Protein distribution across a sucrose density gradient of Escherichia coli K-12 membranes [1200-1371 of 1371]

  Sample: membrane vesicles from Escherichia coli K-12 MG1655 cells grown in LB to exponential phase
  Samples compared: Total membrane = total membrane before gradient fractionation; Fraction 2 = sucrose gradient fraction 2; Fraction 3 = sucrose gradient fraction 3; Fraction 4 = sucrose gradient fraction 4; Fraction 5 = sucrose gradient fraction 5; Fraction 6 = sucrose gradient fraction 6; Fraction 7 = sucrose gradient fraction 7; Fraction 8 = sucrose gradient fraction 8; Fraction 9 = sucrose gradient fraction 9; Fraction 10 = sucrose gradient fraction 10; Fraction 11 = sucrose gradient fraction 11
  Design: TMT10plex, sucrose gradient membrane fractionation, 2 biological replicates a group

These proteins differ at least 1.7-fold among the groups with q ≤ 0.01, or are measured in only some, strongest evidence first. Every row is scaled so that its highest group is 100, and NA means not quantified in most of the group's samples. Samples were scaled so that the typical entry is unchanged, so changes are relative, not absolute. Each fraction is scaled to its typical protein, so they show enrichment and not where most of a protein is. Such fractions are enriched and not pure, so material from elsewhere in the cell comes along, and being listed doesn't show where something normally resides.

Gene name	Name	Total membrane	Fraction 2	Fraction 3	Fraction 4	Fraction 5	Fraction 6	Fraction 7	Fraction 8	Fraction 9	Fraction 10	Fraction 11
barA	Signal transduction histidine-protein kinase BarA	65	55	87	100	88	71	59	49	49	54	50
cobB	NAD-dependent protein deacylase	77	52	43	52	59	67	68	100	100	87	77
aegA	Putative oxidoreductase AegA	59	58	47	55	58	69	75	100	100	77	84
pheS	Phenylalanine--tRNA ligase alpha subunit	69	100	66	53	59	71	81	97	98	94	98
nuoL	NADH-quinone oxidoreductase subunit L	62	69	85	100	83	69	59	48	44	55	62
paaX	Transcriptional repressor PaaX	64	77	57	50	51	59	74	89	100	78	75
ycgL	Protein YcgL	91	62	43	64	68	73	90	100	91	66	85
yhjG	AsmA family protein YhjG	59	63	89	100	83	71	61	48	45	54	55
dapD	2,3,4,5-tetrahydropyridine-2,6-dicarboxylate N-succinyltransferase	66	64	52	61	57	68	77	100	97	89	75
nnr	Bifunctional NAD(P)H-hydrate repair enzyme Nnr	59	64	54	37	48	50	60	91	93	100	98
rpsL	Small ribosomal subunit protein uS12	66	71	42	57	55	55	62	75	71	77	100
guaC	GMP reductase	66	62	51	55	54	62	74	100	98	87	81
ydjY	Uncharacterized protein YdjY	62	93	96	100	85	71	63	44	43	50	47
ybhA	Pyridoxal phosphate phosphatase YbhA	66	52	52	53	55	56	72	98	100	79	60
ahpC	Alkyl hydroperoxide reductase C	79	60	52	62	63	72	86	100	90	83	89
ygdQ	UPF0053 inner membrane protein YgdQ	67	74	87	100	96	82	73	55	52	72	69
poxB	Pyruvate dehydrogenase [ubiquinone]	63	57	42	48	51	57	75	90	100	90	99
tyrA	T-protein	62	62	51	48	51	59	73	98	100	81	69
hcp	Hydroxylamine reductase	60	66	44	57	54	57	78	84	100	85	73
lepA	Elongation factor 4	66	59	54	61	60	64	79	100	94	76	67
msrC	Free methionine-R-sulfoxide reductase	78	51	48	50	55	63	84	100	93	76	87
rep	ATP-dependent DNA helicase Rep	71	92	55	55	57	65	80	98	100	92	99
gmhA	Phosphoheptose isomerase	70	48	45	55	53	57	73	97	100	73	82
emrA	Multidrug export protein EmrA	67	61	83	100	90	77	69	55	49	56	53
yheO	Uncharacterized protein YheO	67	56	42	45	54	63	79	100	91	77	73
grpE	Protein GrpE	78	39	62	67	63	65	69	75	70	71	100
modF	ABC transporter ATP-binding protein ModF	66	63	50	53	56	67	79	100	100	79	71
sbcB	Exodeoxyribonuclease I	51	53	49	49	43	48	58	91	77	69	100
baeR	Transcriptional regulatory protein BaeR	75	66	42	53	60	68	80	99	100	85	95
ytfK	Uncharacterized protein YtfK	83	38	52	48	82	92	94	95	85	100	87
lipA	Lipoyl synthase	75	73	79	100	65	55	62	73	68	63	67
pstS	Phosphate-binding protein PstS	79	86	94	100	92	79	78	64	51	64	61
rlhA	23S rRNA 5-hydroxycytidine C2501 synthase	59	100	68	56	55	58	68	77	83	77	65
wecC	UDP-N-acetyl-D-mannosamine dehydrogenase	65	46	47	51	53	60	73	100	97	76	79
yihF	Uncharacterized protein YihF	61	59	100	91	86	69	57	52	51	58	53
gshB	Glutathione synthetase	67	63	44	56	55	56	75	100	86	69	76
hcaT	Probable 3-phenylpropionic acid transporter	51	76	100	99	74	62	49	43	44	58	64
ubiD	3-octaprenyl-4-hydroxybenzoate carboxy-lyase	63	100	65	58	55	59	69	81	81	77	73
dnaG	DNA primase	70	71	57	60	62	71	100	100	98	84	95
yicH	AsmA family protein YicH	66	59	84	100	86	74	67	56	55	57	61
wecB	UDP-N-acetylglucosamine 2-epimerase	71	57	51	66	67	72	84	94	100	99	88
yniB	Uncharacterized protein YniB	74	56	78	100	99	88	81	65	59	65	62
ilvI	Acetolactate synthase isozyme 3 large subunit	63	59	50	61	59	63	77	97	100	90	75
rarA	Replication-associated recombination protein A	69	79	57	62	58	63	78	95	100	84	72
uspF	Universal stress protein F	100	60	54	67	74	75	88	95	99	85	89
pepD	Cytosol non-specific dipeptidase	80	73	55	57	59	67	85	97	96	99	100
ubiT	Ubiquinone biosynthesis accessory factor UbiT	77	69	63	52	55	61	77	100	94	90	97
hsdM	Type I restriction enzyme EcoKI methylase subunit	69	69	56	59	61	69	79	100	94	84	89
argO	Arginine exporter protein ArgO	65	63	84	100	92	74	64	50	46	49	56
prmB	Ribosomal protein uL3 glutamine methyltransferase	77	52	54	67	68	71	85	96	87	73	100
minD	Septum site-determining protein MinD	69	71	52	59	58	61	74	100	88	74	88
mutS	DNA mismatch repair protein MutS	69	76	58	58	57	63	80	100	98	79	69
yhaM	UPF0597 protein YhaM	61	50	46	50	47	53	69	100	78	56	60
yfjW	Uncharacterized protein YfjW	62	70	90	100	87	77	61	48	61	79	59
relA	GTP pyrophosphokinase	68	76	60	58	57	64	77	100	96	81	69
gyrB	DNA gyrase subunit B	68	76	60	61	57	63	82	100	97	76	74
ynjD	Uncharacterized ABC transporter ATP-binding protein YnjD	68	67	89	100	91	69	61	48	54	52	49
frsA	Esterase FrsA	66	48	45	55	55	63	75	85	88	78	100
trmD	tRNA (guanine-N(1)-)-methyltransferase	71	50	52	43	50	59	70	100	94	75	98
ftsE	Cell division ATP-binding protein FtsE	78	57	71	99	100	96	86	70	63	69	68
ynjF	Inner membrane protein YnjF	58	73	93	100	83	74	51	45	50	82	76
oppD	Oligopeptide transport ATP-binding protein OppD	66	58	79	100	84	68	60	60	44	49	58
purR	HTH-type transcriptional repressor PurR	64	75	64	45	52	63	69	89	100	96	95
narL	Nitrate/nitrite response regulator protein NarL	72	73	63	52	56	65	74	82	81	85	100
ycjN	Putative ABC transporter periplasmic-binding protein YcjN	67	92	92	100	85	71	66	50	47	57	51
glpG	Rhomboid protease GlpG	62	59	80	100	93	82	67	52	54	67	65
proB	Glutamate 5-kinase	66	75	59	58	55	59	75	100	95	74	74
yffR	Uncharacterized protein YffR	78	42	52	100	90	83	79	60	57	58	51
rbsB	Ribose import binding protein RbsB	85	48	53	74	88	91	91	100	90	95	98
aaaT	L-amino acid N-acetyltransferase AaaT	52	100	74	49	47	49	51	61	64	70	94
dppC	Dipeptide transport system permease protein DppC	63	82	96	100	81	67	60	52	51	59	62
cusR	Transcriptional regulatory protein CusR	59	50	54	48	47	59	73	95	100	83	88
fdhE	Protein FdhE	69	62	52	52	55	55	68	88	94	100	86
rffH	Glucose-1-phosphate thymidylyltransferase 2	70	52	54	61	64	75	87	100	100	80	72
ybhP	Uncharacterized protein YbhP	62	78	100	97	78	69	59	52	60	68	71
rsmG	Ribosomal RNA small subunit methyltransferase G	78	100	62	58	54	55	71	87	81	71	69
mdtC	Multidrug resistance protein MdtC	66	73	100	99	87	75	63	53	52	62	66
pqiB	Intermembrane transport protein PqiB	65	58	86	100	91	75	65	50	46	54	48
alsA	D-allose import ATP-binding protein AlsA	58	85	93	100	75	69	62	56	53	59	61
dnaQ	DNA polymerase III subunit epsilon	68	57	57	55	58	66	79	100	94	80	69
trkA	Trk system potassium uptake protein TrkA	66	84	89	100	82	64	59	59	58	60	60
ptsH	Phosphocarrier protein HPr	98	43	43	57	69	75	89	94	97	85	100
def	Peptide deformylase	66	54	56	54	54	59	68	100	95	90	81
evgA	DNA-binding transcriptional activator EvgA	69	72	44	46	51	57	73	96	84	77	100
yniA	Probable ketoamine kinase YniA	79	57	47	53	58	62	83	100	93	78	77
sapA	Probable ABC transporter periplasmic-binding protein SapA	62	62	87	100	83	69	64	55	54	57	50
yigL	Pyridoxal phosphate phosphatase YigL	69	51	49	58	53	64	91	100	98	86	79
slt	Soluble lytic murein transglycosylase	75	59	49	69	72	74	85	95	100	91	81
aspC	Aspartate aminotransferase	77	54	55	65	69	69	78	90	99	100	97
yeiS	Uncharacterized protein YeiS	95	43	70	87	100	76	63	47	48	63	59
tdcA	HTH-type transcriptional regulator TdcA	67	66	57	55	55	61	75	100	89	73	68
serS	Serine--tRNA ligase	66	58	63	58	56	69	75	95	100	86	83
fruK	1-phosphofructokinase	70	86	63	63	54	63	82	100	98	79	69
hexR	HTH-type transcriptional regulator HexR	72	100	75	59	56	60	78	94	92	78	87
rcsB	Transcriptional regulatory protein RcsB	72	56	47	53	61	64	78	100	94	82	77
dbpA	ATP-dependent RNA helicase DbpA	68	98	69	57	61	63	78	99	100	93	98
tsr	Methyl-accepting chemotaxis protein I	69	52	79	100	96	85	71	63	63	73	68
feoA	Fe(2+) transport protein A	80	51	85	100	85	64	68	67	57	59	57
tdcE	PFL-like enzyme TdcE	66	61	57	54	58	66	79	100	90	75	73
glk	Glucokinase	61	64	50	57	60	59	71	90	99	91	100
fkpA	FKBP-type peptidyl-prolyl cis-trans isomerase FkpA	78	56	62	85	100	100	82	80	85	91	89
nagD	Ribonucleotide monophosphatase NagD	78	62	67	57	60	63	78	100	88	76	58
argA	Amino-acid acetyltransferase	50	100	69	55	57	62	61	76	89	54	63
rimK	Ribosomal protein bS6--L-glutamate ligase	69	100	75	56	50	58	64	85	92	70	78
rlmN	Dual-specificity RNA methyltransferase RlmN	62	100	78	61	55	56	61	67	60	56	71
xerC	Tyrosine recombinase XerC	64	78	57	61	62	67	74	90	100	90	78
yqeB	Uncharacterized protein YqeB	57	100	64	65	51	55	66	90	98	65	68
hrpB	ATP-dependent RNA helicase HrpB	68	100	62	62	53	56	74	89	100	93	79
fliM	Flagellar motor switch protein FliM	65	57	54	54	57	62	77	100	98	84	75
adiC	Arginine/agmatine antiporter	52	80	97	100	77	64	53	52	47	51	50
aaeB	p-hydroxybenzoic acid efflux pump subunit AaeB	58	57	93	100	85	76	61	53	59	65	56
otsA	Trehalose-6-phosphate synthase	75	64	53	62	70	76	91	98	97	86	100
xylH	Xylose transport system permease protein XylH	57	89	100	90	87	64	62	47	46	58	66
ykgF	Uncharacterized electron transport protein YkgF	58	100	89	88	70	63	57	63	63	68	77
garD	Galactarate dehydratase (L-threo-forming)	63	54	52	54	56	67	79	92	100	93	86
uvrD	DNA helicase II	67	73	57	60	59	67	79	91	93	82	100
rlmE	Ribosomal RNA large subunit methyltransferase E	53	100	52	51	51	55	56	60	63	60	84
yaeQ	Uncharacterized protein YaeQ	66	57	55	57	54	66	81	100	88	66	69
fabH	Beta-ketoacyl-[acyl-carrier-protein] synthase III	73	50	55	54	54	58	72	95	100	83	94
pepQ	Xaa-Pro dipeptidase	75	60	50	60	63	65	80	93	100	85	85
recJ	Single-stranded-DNA-specific exonuclease RecJ	66	88	70	68	57	65	79	92	100	88	72
murA	UDP-N-acetylglucosamine 1-carboxyvinyltransferase	69	79	70	60	58	61	76	94	96	100	94
yjgR	Uncharacterized protein YjgR	79	72	57	66	70	76	88	100	99	86	75
mcrB	Type IV methyl-directed restriction enzyme EcoKMcrB subunit	68	65	58	57	61	64	79	100	95	73	81
yhdP	Intermembrane phospholipid transporter YhdP	68	56	82	100	87	78	73	66	62	63	58
fabG	3-oxoacyl-[acyl-carrier-protein] reductase FabG	73	53	53	60	66	73	86	100	96	79	70
thrB	Homoserine kinase	69	71	65	57	55	59	76	99	100	76	75
yeiE	Uncharacterized HTH-type transcriptional regulator YeiE	69	67	53	63	63	74	87	100	95	85	71
tig	Trigger factor	69	61	57	56	56	65	76	99	100	87	94
bglX	Periplasmic beta-glucosidase	67	62	68	100	98	86	65	54	67	81	66
guaA	GMP synthase [glutamine-hydrolyzing]	71	69	57	65	61	67	82	100	97	86	83
amn	AMP nucleosidase	60	74	60	53	54	59	75	97	100	84	84
can	Carbonic anhydrase 2	77	84	52	58	62	75	90	94	100	91	83
kdgR	HTH-type transcriptional regulator KdgR	78	82	63	50	52	58	68	75	73	76	100
yqhC	HTH-type transcriptional regulator YqhC	60	100	84	61	53	51	56	63	58	62	72
ycbB	Probable L,D-transpeptidase YcbB	62	98	58	52	59	61	69	88	96	100	90
ppsR	Phosphoenolpyruvate synthase regulatory protein	72	57	56	54	57	62	79	99	100	83	86
ilvY	HTH-type transcriptional regulator IlvY	66	62	60	58	54	53	75	100	94	92	76
yicC	Endoribonuclease YicC	83	79	63	55	67	74	80	99	98	100	95
dapB	4-hydroxy-tetrahydrodipicolinate reductase	63	71	53	59	58	64	76	100	89	80	78
bioD2	ATP-dependent dethiobiotin synthetase BioD 2	82	89	56	62	61	58	83	100	99	78	76
fecB	Fe(3+) dicitrate-binding periplasmic protein FecB	76	55	54	71	71	74	85	100	87	72	66
hybC	Hydrogenase-2 large chain	68	69	91	100	80	73	68	63	58	57	59
smrA	Probable DNA endonuclease SmrA	69	99	58	52	63	67	79	96	100	96	95
tolB	Tol-Pal system protein TolB	63	100	72	68	63	50	52	60	63	65	55
menB	1,4-dihydroxy-2-naphthoyl-CoA synthase	67	93	55	55	55	61	75	92	87	86	100
gdhA	NADP-specific glutamate dehydrogenase	58	100	67	63	55	57	68	85	87	80	67
mutM	Formamidopyrimidine-DNA glycosylase	68	82	53	50	54	61	70	100	87	75	99
cysG	Siroheme synthase	71	100	91	86	75	66	61	55	52	82	65
prs	Ribose-phosphate pyrophosphokinase	94	91	67	55	57	63	76	100	100	89	85
topB	DNA topoisomerase 3	57	100	67	54	56	62	58	63	60	63	76
pbpC	Penicillin-binding protein 1C	63	69	92	100	86	73	64	59	57	64	73
yjjU	Uncharacterized protein YjjU	61	100	55	55	51	60	66	80	69	70	66
ybjS	Uncharacterized protein YbjS	58	58	70	100	82	72	60	67	51	57	66
prfA	Peptide chain release factor RF1	61	60	57	62	62	65	71	79	100	77	68
yebZ	Inner membrane protein YebZ	65	59	79	100	83	76	66	56	54	70	85
crl	Sigma factor-binding protein Crl	98	68	54	70	81	79	94	100	98	99	96
recC	RecBCD enzyme subunit RecC	61	69	54	56	54	70	74	100	96	83	67
ptsA	Multiphosphoryl transfer protein 2	57	61	54	55	52	53	60	100	75	92	98
prlC	Oligopeptidase A	73	58	53	56	66	71	80	94	100	89	72
moeA	Molybdopterin molybdenumtransferase	63	66	55	58	64	62	83	92	100	89	91
pmbA	Metalloprotease PmbA	68	80	66	57	58	62	74	98	100	84	98
yjeH	L-methionine/branched-chain amino acid exporter YjeH	62	100	99	100	89	71	66	69	57	66	60
gutQ	Arabinose 5-phosphate isomerase GutQ	72	66	56	64	70	66	83	100	82	85	89
ycbJ	Uncharacterized protein YcbJ	66	86	67	57	57	63	78	100	90	86	98
rplW	Large ribosomal subunit protein uL23	85	81	58	83	87	88	93	90	91	95	100
sbcC	Nuclease SbcCD subunit C	68	67	60	56	58	64	76	97	100	77	78
birA	Bifunctional ligase/repressor BirA	72	72	60	56	60	73	89	100	95	79	83
yiiQ	Uncharacterized protein YiiQ	87	57	78	96	100	82	82	65	57	65	62
folD	Bifunctional protein FolD	66	75	58	72	57	63	80	93	100	75	97
tamB	Translocation and assembly module subunit TamB	80	57	77	88	81	81	91	100	98	87	74
rpsK	Small ribosomal subunit protein uS11	83	79	57	69	79	80	81	86	88	92	100